Title: Proteome of human MDA-MB-231 breast cancer cells after RNA polymerase I inhibitors or fibrillarin knockdown

MDA-MB-231 is a triple-negative breast cancer cell line. Here whole-cell extracts were compared after 18 h with one of three drugs used to block ribosomal RNA synthesis, and after 72 h of siRNA knockdown of fibrillarin (FBL) alongside a non-targeting control siRNA. Actinomycin D is a DNA intercalator that blocks RNA polymerase I at low dose. BMH-21 and CX-5461 are described as RNA polymerase I inhibitors, although CX-5461 also stabilises G-quadruplex DNA and causes DNA damage. In this study the proteome changes after CX-5461 pointed to cell division rather than ribosome biogenesis, unlike those after BMH-21 and actinomycin D, suggesting that CX-5461 acts mainly as a cell division inhibitor. Fibrillarin is the nucleolar methyltransferase of C/D box snoRNPs that is needed for pre-rRNA processing.

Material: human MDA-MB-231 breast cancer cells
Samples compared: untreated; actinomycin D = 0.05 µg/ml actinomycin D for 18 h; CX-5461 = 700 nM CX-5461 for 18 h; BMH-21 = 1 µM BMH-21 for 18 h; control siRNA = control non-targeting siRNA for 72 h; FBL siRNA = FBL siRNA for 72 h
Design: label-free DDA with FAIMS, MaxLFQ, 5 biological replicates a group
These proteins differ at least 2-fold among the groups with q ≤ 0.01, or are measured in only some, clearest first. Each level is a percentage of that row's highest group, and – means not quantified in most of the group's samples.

Ribosomal L1 domain-containing protein 1 (RSL1D1): untreated = 98, actinomycin D = 3, CX-5461 = 94, BMH-21 = 10, control siRNA = 100, FBL siRNA = 98
Kinesin-like protein KIFC1 (KIFC1): untreated = 56, actinomycin D = 9, CX-5461 = 100, BMH-21 = 43, control siRNA = 50, FBL siRNA = 52
Polymerase delta-interacting protein 3 (POLDIP3): untreated = 100, actinomycin D = 17, CX-5461 = 84, BMH-21 = 95, control siRNA = 98, FBL siRNA = 88
Probable ATP-dependent RNA helicase DDX27 (DDX27): untreated = 91, actinomycin D = 18, CX-5461 = 79, BMH-21 = 26, control siRNA = 100, FBL siRNA = 84
Centromere protein F (CENPF): untreated = 30, actinomycin D = 8, CX-5461 = 100, BMH-21 = 35, control siRNA = 36, FBL siRNA = 36
RNA-binding protein PNO1 (PNO1): untreated = 80, actinomycin D = 21, CX-5461 = 84, BMH-21 = 30, control siRNA = 100, FBL siRNA = 80
MKI67 FHA domain-interacting nucleolar phosphoprotein (NIFK): untreated = 81, actinomycin D = –, CX-5461 = 98, BMH-21 = 22, control siRNA = 100, FBL siRNA = 84
ATPase family AAA domain-containing protein 2 (ATAD2): untreated = 63, actinomycin D = 17, CX-5461 = 100, BMH-21 = 38, control siRNA = 57, FBL siRNA = 57
ATP-dependent RNA helicase DDX24 (DDX24): untreated = 98, actinomycin D = 21, CX-5461 = 79, BMH-21 = 32, control siRNA = 97, FBL siRNA = 100
Ferritin light chain (FTL): untreated = 23, actinomycin D = 100, CX-5461 = 21, BMH-21 = 28, control siRNA = 59, FBL siRNA = 42
Thymidine kinase, cytosolic (TK1): untreated = 27, actinomycin D = 100, CX-5461 = 65, BMH-21 = 29, control siRNA = 28, FBL siRNA = 29
Inactive tyrosine-protein kinase PRAG1 (PRAG1): untreated = 95, actinomycin D = 23, CX-5461 = 87, BMH-21 = 100, control siRNA = 81, FBL siRNA = 84
Guanine nucleotide-binding protein-like 3 (GNL3): untreated = 93, actinomycin D = 24, CX-5461 = 88, BMH-21 = 41, control siRNA = 100, FBL siRNA = 86
Aurora kinase A (AURKA): untreated = 44, actinomycin D = 21, CX-5461 = 100, BMH-21 = 64, control siRNA = 46, FBL siRNA = 47
Fibronectin type III domain-containing protein 3B (FNDC3B): untreated = 73, actinomycin D = 23, CX-5461 = 69, BMH-21 = 59, control siRNA = 100, FBL siRNA = 78
Myb-binding protein 1A (MYBBP1A): untreated = 88, actinomycin D = 40, CX-5461 = 100, BMH-21 = 38, control siRNA = 100, FBL siRNA = 94
Ubiquitin-conjugating enzyme E2 S (UBE2S): untreated = 30, actinomycin D = 100, CX-5461 = 66, BMH-21 = 31, control siRNA = 36, FBL siRNA = 35
Bystin (BYSL): untreated = 87, actinomycin D = 31, CX-5461 = 100, BMH-21 = 45, control siRNA = 93, FBL siRNA = 87
Probable ATP-dependent RNA helicase DDX5 (DDX5): untreated = 87, actinomycin D = 44, CX-5461 = 100, BMH-21 = 92, control siRNA = 89, FBL siRNA = 95
Nucleolar protein 6 (NOL6): untreated = 76, actinomycin D = 34, CX-5461 = 81, BMH-21 = 26, control siRNA = 100, FBL siRNA = 87
Y-box-binding protein 1 (YBX1): untreated = 74, actinomycin D = 40, CX-5461 = 100, BMH-21 = 90, control siRNA = 90, FBL siRNA = 91
Ribonucleoside-diphosphate reductase subunit M2 (RRM2): untreated = 35, actinomycin D = 83, CX-5461 = 100, BMH-21 = 25, control siRNA = 36, FBL siRNA = 41
ATP-dependent RNA helicase DDX54 (DDX54): untreated = 85, actinomycin D = 37, CX-5461 = 84, BMH-21 = 42, control siRNA = 100, FBL siRNA = 89
Mothers against decapentaplegic homolog 3 (SMAD3): untreated = 100, actinomycin D = 32, CX-5461 = 86, BMH-21 = 82, control siRNA = 73, FBL siRNA = 100
Nucleolar protein 14 (NOP14): untreated = 83, actinomycin D = 35, CX-5461 = 100, BMH-21 = 33, control siRNA = 96, FBL siRNA = 94
Pumilio homolog 1 (PUM1): untreated = 98, actinomycin D = 38, CX-5461 = 94, BMH-21 = 91, control siRNA = 95, FBL siRNA = 100
Leupaxin (LPXN): untreated = 41, actinomycin D = 49, CX-5461 = 42, BMH-21 = 100, control siRNA = 51, FBL siRNA = 48
Y-box-binding protein 3 (YBX3): untreated = 77, actinomycin D = 38, CX-5461 = 84, BMH-21 = 76, control siRNA = 100, FBL siRNA = 86
Ferritin heavy chain (FTH1): untreated = 41, actinomycin D = 100, CX-5461 = 28, BMH-21 = 24, control siRNA = 67, FBL siRNA = 50
RRP12-like protein (RRP12): untreated = 87, actinomycin D = 48, CX-5461 = 90, BMH-21 = 49, control siRNA = 100, FBL siRNA = 91
Probable rRNA-processing protein EBP2 (EBNA1BP2): untreated = 85, actinomycin D = 47, CX-5461 = 86, BMH-21 = 52, control siRNA = 100, FBL siRNA = 97
DNA topoisomerase 2-alpha (TOP2A): untreated = 44, actinomycin D = 70, CX-5461 = 100, BMH-21 = 73, control siRNA = 46, FBL siRNA = 58
Low-density lipoprotein receptor (LDLR): untreated = 73, actinomycin D = –, CX-5461 = 46, BMH-21 = 38, control siRNA = 100, FBL siRNA = 64
Interferon regulatory factor 2-binding protein 2 (IRF2BP2): untreated = 93, actinomycin D = 39, CX-5461 = 89, BMH-21 = 89, control siRNA = 90, FBL siRNA = 100
CCAAT/enhancer-binding protein zeta (CEBPZ): untreated = 87, actinomycin D = 36, CX-5461 = 93, BMH-21 = 64, control siRNA = 100, FBL siRNA = 98
rRNA 2'-O-methyltransferase fibrillarin (FBL): untreated = 83, actinomycin D = 90, CX-5461 = 99, BMH-21 = 100, control siRNA = 95, FBL siRNA = 48
Proline-rich protein 11 (PRR11): untreated = 33, actinomycin D = 100, CX-5461 = 69, BMH-21 = 41, control siRNA = 38, FBL siRNA = 40
Protein NDRG1 (NDRG1): untreated = 100, actinomycin D = 28, CX-5461 = 34, BMH-21 = 31, control siRNA = 74, FBL siRNA = 62
Integrin alpha-5 (ITGA5): untreated = 60, actinomycin D = 43, CX-5461 = 46, BMH-21 = 51, control siRNA = 100, FBL siRNA = 85
Asparagine synthetase [glutamine-hydrolyzing] (ASNS): untreated = 100, actinomycin D = 57, CX-5461 = 45, BMH-21 = 45, control siRNA = 93, FBL siRNA = 62
Nucleolar protein 16 (NOP16): untreated = 92, actinomycin D = 38, CX-5461 = 84, BMH-21 = 42, control siRNA = 100, FBL siRNA = 83
KH domain-containing RNA-binding protein QKI (QKI): untreated = 91, actinomycin D = 39, CX-5461 = 100, BMH-21 = 100, control siRNA = 90, FBL siRNA = 88
Neuropilin-1 (NRP1): untreated = 92, actinomycin D = 46, CX-5461 = 72, BMH-21 = 100, control siRNA = 91, FBL siRNA = 92
FYVE and coiled-coil domain-containing protein 1 (FYCO1): untreated = 91, actinomycin D = 27, CX-5461 = 46, BMH-21 = 25, control siRNA = 87, FBL siRNA = 100
Protein S100-A16 (S100A16): untreated = 91, actinomycin D = 53, CX-5461 = 61, BMH-21 = 35, control siRNA = 100, FBL siRNA = 87
Transcriptional regulator QRICH1 (QRICH1): untreated = 91, actinomycin D = 48, CX-5461 = 85, BMH-21 = 82, control siRNA = 100, FBL siRNA = 86
U3 small nucleolar RNA-associated protein 18 homolog (UTP18): untreated = 82, actinomycin D = –, CX-5461 = 88, BMH-21 = 34, control siRNA = 100, FBL siRNA = 97
Pumilio homolog 3 (PUM3): untreated = 95, actinomycin D = –, CX-5461 = 100, BMH-21 = 40, control siRNA = 99, FBL siRNA = 81
TATA element modulatory factor (TMF1): untreated = 84, actinomycin D = 42, CX-5461 = 78, BMH-21 = 65, control siRNA = 100, FBL siRNA = 78
Agrin (AGRN): untreated = 83, actinomycin D = 50, CX-5461 = 43, BMH-21 = 15, control siRNA = 86, FBL siRNA = 100
G2/mitotic-specific cyclin-B1 (CCNB1): untreated = 37, actinomycin D = 44, CX-5461 = 100, BMH-21 = 51, control siRNA = 46, FBL siRNA = 49
Neural cell adhesion molecule L1 (L1CAM): untreated = 88, actinomycin D = 54, CX-5461 = 46, BMH-21 = 36, control siRNA = 100, FBL siRNA = 83
WD repeat-containing protein 74 (WDR74): untreated = 72, actinomycin D = 45, CX-5461 = 100, BMH-21 = 70, control siRNA = 91, FBL siRNA = 79
U3 small nucleolar RNA-associated protein 25 homolog (UTP25): untreated = 82, actinomycin D = 42, CX-5461 = 92, BMH-21 = 55, control siRNA = 100, FBL siRNA = 81
Ras GTPase-activating protein nGAP (RASAL2): untreated = 86, actinomycin D = 45, CX-5461 = 99, BMH-21 = 90, control siRNA = 100, FBL siRNA = 84
LIM domain-containing protein ajuba (AJUBA): untreated = 85, actinomycin D = 37, CX-5461 = 76, BMH-21 = 91, control siRNA = 90, FBL siRNA = 100
Targeting protein for Xklp2 (TPX2): untreated = 58, actinomycin D = 47, CX-5461 = 100, BMH-21 = 54, control siRNA = 68, FBL siRNA = 57
DNA replication licensing factor MCM6 (MCM6): untreated = 55, actinomycin D = 100, CX-5461 = 71, BMH-21 = 56, control siRNA = 49, FBL siRNA = 54
DNA replication licensing factor MCM2 (MCM2): untreated = 54, actinomycin D = 100, CX-5461 = 74, BMH-21 = 57, control siRNA = 50, FBL siRNA = 53
Fatty acid synthase (FASN): untreated = 100, actinomycin D = 53, CX-5461 = 50, BMH-21 = 49, control siRNA = 86, FBL siRNA = 77
Nucleolar and spindle-associated protein 1 (NUSAP1): untreated = 49, actinomycin D = 30, CX-5461 = 100, BMH-21 = 45, control siRNA = 49, FBL siRNA = 42
Matrix metalloproteinase-14 (MMP14): untreated = 72, actinomycin D = –, CX-5461 = 43, BMH-21 = 46, control siRNA = 90, FBL siRNA = 100
DNA replication licensing factor MCM4 (MCM4): untreated = 51, actinomycin D = 100, CX-5461 = 73, BMH-21 = 54, control siRNA = 48, FBL siRNA = 54
Uracil-DNA glycosylase (UNG): untreated = 39, actinomycin D = 100, CX-5461 = 46, BMH-21 = –, control siRNA = –, FBL siRNA = 39
Transforming acidic coiled-coil-containing protein 3 (TACC3): untreated = 38, actinomycin D = 58, CX-5461 = 100, BMH-21 = 41, control siRNA = 49, FBL siRNA = 47
Cystathionine gamma-lyase (CTH): untreated = 83, actinomycin D = 51, CX-5461 = 42, BMH-21 = 100, control siRNA = 68, FBL siRNA = 52
U3 small nucleolar ribonucleoprotein protein MPP10 (MPHOSPH10): untreated = 87, actinomycin D = –, CX-5461 = 89, BMH-21 = 43, control siRNA = 99, FBL siRNA = 100
Nucleolar MIF4G domain-containing protein 1 (NOM1): untreated = 100, actinomycin D = 47, CX-5461 = 94, BMH-21 = 60, control siRNA = 99, FBL siRNA = 95
mRNA decay activator protein ZFP36L1 (ZFP36L1): untreated = 74, actinomycin D = 42, CX-5461 = –, BMH-21 = 51, control siRNA = 100, FBL siRNA = –
Sperm-associated antigen 5 (SPAG5): untreated = 32, actinomycin D = 100, CX-5461 = 89, BMH-21 = 57, control siRNA = 41, FBL siRNA = 53
Cystatin-S (CST4/CST2): untreated = 100, actinomycin D = –, CX-5461 = 29, BMH-21 = 62, control siRNA = 63, FBL siRNA = 45
Lysine-specific demethylase 3B (KDM3B): untreated = 91, actinomycin D = 42, CX-5461 = 89, BMH-21 = 81, control siRNA = 100, FBL siRNA = 96
PDZ and LIM domain protein 4 (PDLIM4): untreated = 75, actinomycin D = 49, CX-5461 = 61, BMH-21 = 44, control siRNA = 100, FBL siRNA = 94
Kinesin-like protein KIF11 (KIF11): untreated = 44, actinomycin D = 67, CX-5461 = 100, BMH-21 = 55, control siRNA = 52, FBL siRNA = 61
Rac GTPase-activating protein 1 (RACGAP1): untreated = 68, actinomycin D = 46, CX-5461 = 100, BMH-21 = 68, control siRNA = 77, FBL siRNA = 74
Cystatin-C (CST3): untreated = 100, actinomycin D = 57, CX-5461 = 62, BMH-21 = 47, control siRNA = 96, FBL siRNA = 86
Protein diaphanous homolog 3 (DIAPH3): untreated = 47, actinomycin D = 95, CX-5461 = 100, BMH-21 = 58, control siRNA = 47, FBL siRNA = 41
DNA replication licensing factor MCM5 (MCM5): untreated = 47, actinomycin D = 100, CX-5461 = 69, BMH-21 = 52, control siRNA = 47, FBL siRNA = 50
PHD finger protein 3 (PHF3): untreated = 93, actinomycin D = 48, CX-5461 = 94, BMH-21 = 78, control siRNA = 93, FBL siRNA = 100
Protein LTV1 homolog (LTV1): untreated = 92, actinomycin D = –, CX-5461 = 91, BMH-21 = 46, control siRNA = 100, FBL siRNA = 74
Suppressor of SWI4 1 homolog (PPAN): untreated = 88, actinomycin D = –, CX-5461 = 87, BMH-21 = 49, control siRNA = 100, FBL siRNA = 85
Deubiquitinating protein VCPIP1 (VCPIP1): untreated = 94, actinomycin D = 44, CX-5461 = 75, BMH-21 = 100, control siRNA = 87, FBL siRNA = 99
Aurora kinase B (AURKB): untreated = 55, actinomycin D = 43, CX-5461 = 100, BMH-21 = 66, control siRNA = 63, FBL siRNA = 59
Chondroitin sulfate proteoglycan 4 (CSPG4): untreated = 100, actinomycin D = 41, CX-5461 = 37, BMH-21 = 33, control siRNA = 86, FBL siRNA = 99
SHC SH2 domain-binding protein 1 (SHCBP1): untreated = 44, actinomycin D = 87, CX-5461 = 100, BMH-21 = 61, control siRNA = 60, FBL siRNA = 54
E3 ubiquitin-protein ligase UHRF1 (UHRF1): untreated = 61, actinomycin D = 68, CX-5461 = 100, BMH-21 = 50, control siRNA = 59, FBL siRNA = 64
Thioredoxin-interacting protein (TXNIP): untreated = 83, actinomycin D = 57, CX-5461 = 38, BMH-21 = 100, control siRNA = 63, FBL siRNA = 75
Erbin (ERBIN): untreated = 100, actinomycin D = 41, CX-5461 = 81, BMH-21 = 79, control siRNA = 95, FBL siRNA = 71
Protein SDA1 homolog (SDAD1): untreated = 74, actinomycin D = 45, CX-5461 = 100, BMH-21 = 69, control siRNA = 87, FBL siRNA = 87
Macrophage colony-stimulating factor 1 (CSF1): untreated = 65, actinomycin D = –, CX-5461 = –, BMH-21 = 42, control siRNA = 100, FBL siRNA = 60
Hydroxymethylglutaryl-CoA synthase, cytoplasmic (HMGCS1): untreated = 100, actinomycin D = –, CX-5461 = 53, BMH-21 = 40, control siRNA = 90, FBL siRNA = 84
Dual specificity protein kinase TTK (TTK): untreated = 55, actinomycin D = 41, CX-5461 = 100, BMH-21 = 65, control siRNA = 72, FBL siRNA = 68
Centrosome-associated protein CEP250 (CEP250): untreated = 70, actinomycin D = 48, CX-5461 = 77, BMH-21 = 44, control siRNA = 100, FBL siRNA = 98
CCN family member 2 (CCN2): untreated = 69, actinomycin D = 87, CX-5461 = 100, BMH-21 = 99, control siRNA = 79, FBL siRNA = 44
Protein ECT2 (ECT2): untreated = 49, actinomycin D = –, CX-5461 = 100, BMH-21 = 44, control siRNA = –, FBL siRNA = 46
Fibronectin type-III domain-containing protein 3A (FNDC3A): untreated = 70, actinomycin D = 49, CX-5461 = 64, BMH-21 = 61, control siRNA = 85, FBL siRNA = 100
Kinesin-like protein KIF22 (KIF22): untreated = 43, actinomycin D = 87, CX-5461 = 100, BMH-21 = 54, control siRNA = 49, FBL siRNA = 48
MARCKS-related protein (MARCKSL1): untreated = 79, actinomycin D = 56, CX-5461 = 41, BMH-21 = 40, control siRNA = 70, FBL siRNA = 100
Transcriptional repressor p66-beta (GATAD2B): untreated = 84, actinomycin D = 43, CX-5461 = 95, BMH-21 = 100, control siRNA = 94, FBL siRNA = 92
Rho guanine nucleotide exchange factor 10 (ARHGEF10): untreated = 83, actinomycin D = 94, CX-5461 = 100, BMH-21 = 90, control siRNA = 49, FBL siRNA = 86
Bcl-2-like protein 1 (BCL2L1): untreated = 93, actinomycin D = 30, CX-5461 = 100, BMH-21 = 82, control siRNA = 82, FBL siRNA = 42
Programmed cell death protein 4 (PDCD4): untreated = 100, actinomycin D = –, CX-5461 = 49, BMH-21 = 50, control siRNA = 74, FBL siRNA = 68
Rho guanine nucleotide exchange factor 28 (ARHGEF28): untreated = 94, actinomycin D = 49, CX-5461 = 100, BMH-21 = 89, control siRNA = 79, FBL siRNA = 65
Kinesin-like protein KIF20B (KIF20B): untreated = –, actinomycin D = –, CX-5461 = 100, BMH-21 = –, control siRNA = 40, FBL siRNA = 47
Protein S100-A2 (S100A2): untreated = 72, actinomycin D = 47, CX-5461 = 46, BMH-21 = 34, control siRNA = 79, FBL siRNA = 100
Inner centromere protein (INCENP): untreated = 47, actinomycin D = –, CX-5461 = 100, BMH-21 = 59, control siRNA = 54, FBL siRNA = 51
Dimethyladenosine transferase (DIMT1): untreated = 83, actinomycin D = 46, CX-5461 = 95, BMH-21 = 55, control siRNA = 100, FBL siRNA = 81
Medium-chain acyl-CoA ligase ACSF2, mitochondrial (ACSF2): untreated = 100, actinomycin D = 41, CX-5461 = –, BMH-21 = –, control siRNA = 72, FBL siRNA = 91
Dedicator of cytokinesis protein 9 (DOCK9): untreated = 100, actinomycin D = 45, CX-5461 = 57, BMH-21 = 75, control siRNA = 68, FBL siRNA = 45
Ribosomal protein eS27-like (RPS27L): untreated = 100, actinomycin D = 45, CX-5461 = 77, BMH-21 = 57, control siRNA = 93, FBL siRNA = 80
Histone H1.10 (H1-10): untreated = 100, actinomycin D = 69, CX-5461 = 69, BMH-21 = 43, control siRNA = 78, FBL siRNA = 82
Tripartite motif-containing protein 16 (TRIM16): untreated = 56, actinomycin D = –, CX-5461 = 48, BMH-21 = 61, control siRNA = 82, FBL siRNA = 100
ERBB receptor feedback inhibitor 1 (ERRFI1): untreated = 78, actinomycin D = –, CX-5461 = 46, BMH-21 = 51, control siRNA = 100, FBL siRNA = 71
Sodium-coupled neutral amino acid symporter 2 (SLC38A2): untreated = 100, actinomycin D = –, CX-5461 = 40, BMH-21 = –, control siRNA = 72, FBL siRNA = 72
La-related protein 4 (LARP4): untreated = 67, actinomycin D = 44, CX-5461 = 100, BMH-21 = 74, control siRNA = 77, FBL siRNA = 65
Mitochondrial carrier homolog 1 (MTCH1): untreated = 51, actinomycin D = 100, CX-5461 = 65, BMH-21 = 67, control siRNA = 45, FBL siRNA = 52
Intercellular adhesion molecule 1 (ICAM1): untreated = 90, actinomycin D = –, CX-5461 = 43, BMH-21 = 51, control siRNA = 100, FBL siRNA = 81
Laminin subunit alpha-5 (LAMA5): untreated = 97, actinomycin D = 50, CX-5461 = 32, BMH-21 = 42, control siRNA = 90, FBL siRNA = 100
Serine/threonine-protein phosphatase 2A activator (PTPA): untreated = 74, actinomycin D = 100, CX-5461 = 81, BMH-21 = 76, control siRNA = 45, FBL siRNA = 69
Calmodulin-3 (CALM3/CALM2/CALM1): untreated = 76, actinomycin D = 56, CX-5461 = 61, BMH-21 = 43, control siRNA = 100, FBL siRNA = 83
Protein SETSIP (SETSIP): untreated = 56, actinomycin D = 100, CX-5461 = 73, BMH-21 = 62, control siRNA = 48, FBL siRNA = 54
HLA class II histocompatibility antigen gamma chain (CD74): untreated = 74, actinomycin D = 56, CX-5461 = 51, BMH-21 = 47, control siRNA = 69, FBL siRNA = 100
Coiled-coil-helix-coiled-coil-helix domain-containing protein 2 (CHCHD2/CHCHD2P9): untreated = 89, actinomycin D = 48, CX-5461 = 64, BMH-21 = 65, control siRNA = 100, FBL siRNA = 82
Thymosin beta-10 (TMSB10): untreated = 70, actinomycin D = 42, CX-5461 = 60, BMH-21 = 41, control siRNA = 100, FBL siRNA = 94
Chloride intracellular channel protein 6 (CLIC6): untreated = 100, actinomycin D = 49, CX-5461 = 61, BMH-21 = 60, control siRNA = 77, FBL siRNA = 65
Borealin (CDCA8): untreated = 49, actinomycin D = –, CX-5461 = 100, BMH-21 = 58, control siRNA = 56, FBL siRNA = 54
Thioredoxin-related transmembrane protein 2 (TMX2): untreated = 56, actinomycin D = 100, CX-5461 = 63, BMH-21 = 63, control siRNA = 51, FBL siRNA = 48
Breast cancer anti-estrogen resistance protein 3 (BCAR3): untreated = 100, actinomycin D = –, CX-5461 = 63, BMH-21 = 46, control siRNA = 98, FBL siRNA = 88
Sororin (CDCA5): untreated = 44, actinomycin D = 69, CX-5461 = 100, BMH-21 = –, control siRNA = 56, FBL siRNA = 52
Pleckstrin homology-like domain family A member 2 (PHLDA2): untreated = –, actinomycin D = 100, CX-5461 = –, BMH-21 = 77, control siRNA = 45, FBL siRNA = –
Transducin-like enhancer protein 3 (TLE3): untreated = 76, actinomycin D = 49, CX-5461 = 91, BMH-21 = 79, control siRNA = 77, FBL siRNA = 100
Tumor-associated calcium signal transducer 2 (TACSTD2): untreated = 100, actinomycin D = 49, CX-5461 = 50, BMH-21 = 58, control siRNA = 54, FBL siRNA = 56
GDH/6PGL endoplasmic bifunctional protein (H6PD): untreated = 100, actinomycin D = 58, CX-5461 = 44, BMH-21 = 49, control siRNA = 74, FBL siRNA = 83
Periplakin (PPL): untreated = 100, actinomycin D = 38, CX-5461 = 44, BMH-21 = 64, control siRNA = 64, FBL siRNA = 61
Acyl-CoA 6-desaturase (FADS2): untreated = 100, actinomycin D = 48, CX-5461 = 68, BMH-21 = 49, control siRNA = 85, FBL siRNA = 88
Kelch-like ECH-associated protein 1 (KEAP1): untreated = 61, actinomycin D = 64, CX-5461 = 100, BMH-21 = 79, control siRNA = –, FBL siRNA = 50
Prolyl 3-hydroxylase 2 (P3H2): untreated = 48, actinomycin D = 100, CX-5461 = 71, BMH-21 = –, control siRNA = –, FBL siRNA = –
Probable ATP-dependent RNA helicase DHX37 (DHX37): untreated = 71, actinomycin D = –, CX-5461 = 100, BMH-21 = 47, control siRNA = 73, FBL siRNA = 86
Costars family protein ABRACL (ABRACL): untreated = 100, actinomycin D = 55, CX-5461 = 46, BMH-21 = 66, control siRNA = 98, FBL siRNA = 95
Mitotic checkpoint serine/threonine-protein kinase BUB1 beta (BUB1B): untreated = 63, actinomycin D = –, CX-5461 = 100, BMH-21 = 50, control siRNA = 59, FBL siRNA = 69
Cell division cycle protein 20 homolog (CDC20): untreated = –, actinomycin D = –, CX-5461 = 100, BMH-21 = –, control siRNA = 42, FBL siRNA = –
Cytochrome b-c1 complex subunit 6, mitochondrial (UQCRH): untreated = 73, actinomycin D = 66, CX-5461 = 67, BMH-21 = 49, control siRNA = 100, FBL siRNA = 97
Tetraspanin-4 (TSPAN4): untreated = –, actinomycin D = 100, CX-5461 = 57, BMH-21 = –, control siRNA = 42, FBL siRNA = –
Putative heat shock protein HSP 90-beta 2 (HSP90AB2P): untreated = 67, actinomycin D = 37, CX-5461 = –, BMH-21 = 100, control siRNA = –, FBL siRNA = –
NF-kappa-B-repressing factor (NKRF): untreated = 84, actinomycin D = 49, CX-5461 = 83, BMH-21 = 66, control siRNA = 100, FBL siRNA = 81
Lysosomal acid glucosylceramidase (GBA1): untreated = 72, actinomycin D = 91, CX-5461 = 100, BMH-21 = 79, control siRNA = 50, FBL siRNA = 71
Protein S100-A10 (S100A10): untreated = 100, actinomycin D = 60, CX-5461 = 49, BMH-21 = 57, control siRNA = 91, FBL siRNA = 89
Ubiquitin-conjugating enzyme E2 C (UBE2C): untreated = 75, actinomycin D = 64, CX-5461 = 100, BMH-21 = 49, control siRNA = 71, FBL siRNA = 81
Unconventional myosin-XIX (MYO19): untreated = 59, actinomycin D = 100, CX-5461 = 67, BMH-21 = 43, control siRNA = 59, FBL siRNA = 55
Non-histone chromosomal protein HMG-14 (HMGN1): untreated = 59, actinomycin D = 100, CX-5461 = 54, BMH-21 = 52, control siRNA = 60, FBL siRNA = 47
Tubulin beta-8 chain (TUBB8): untreated = 85, actinomycin D = 53, CX-5461 = 61, BMH-21 = 45, control siRNA = 100, FBL siRNA = 89

Nucleolar ribosome biogenesis factors such as RSL1D1, DDX27, PNO1, GNL3, DDX24 and NOL6 are at their lowest with actinomycin D and BMH-21 but stay near control levels with CX-5461 and with fibrillarin knockdown. CX-5461 instead gives the highest levels of mitotic and spindle proteins, including KIFC1, CENPF, AURKA and ECT2, which fits an arrest late in the cell cycle rather than a block of ribosome production. Both ferritin chains are highest with actinomycin D, and the siRNA groups were sampled after 72 h rather than 18 h, so they are best compared with each other.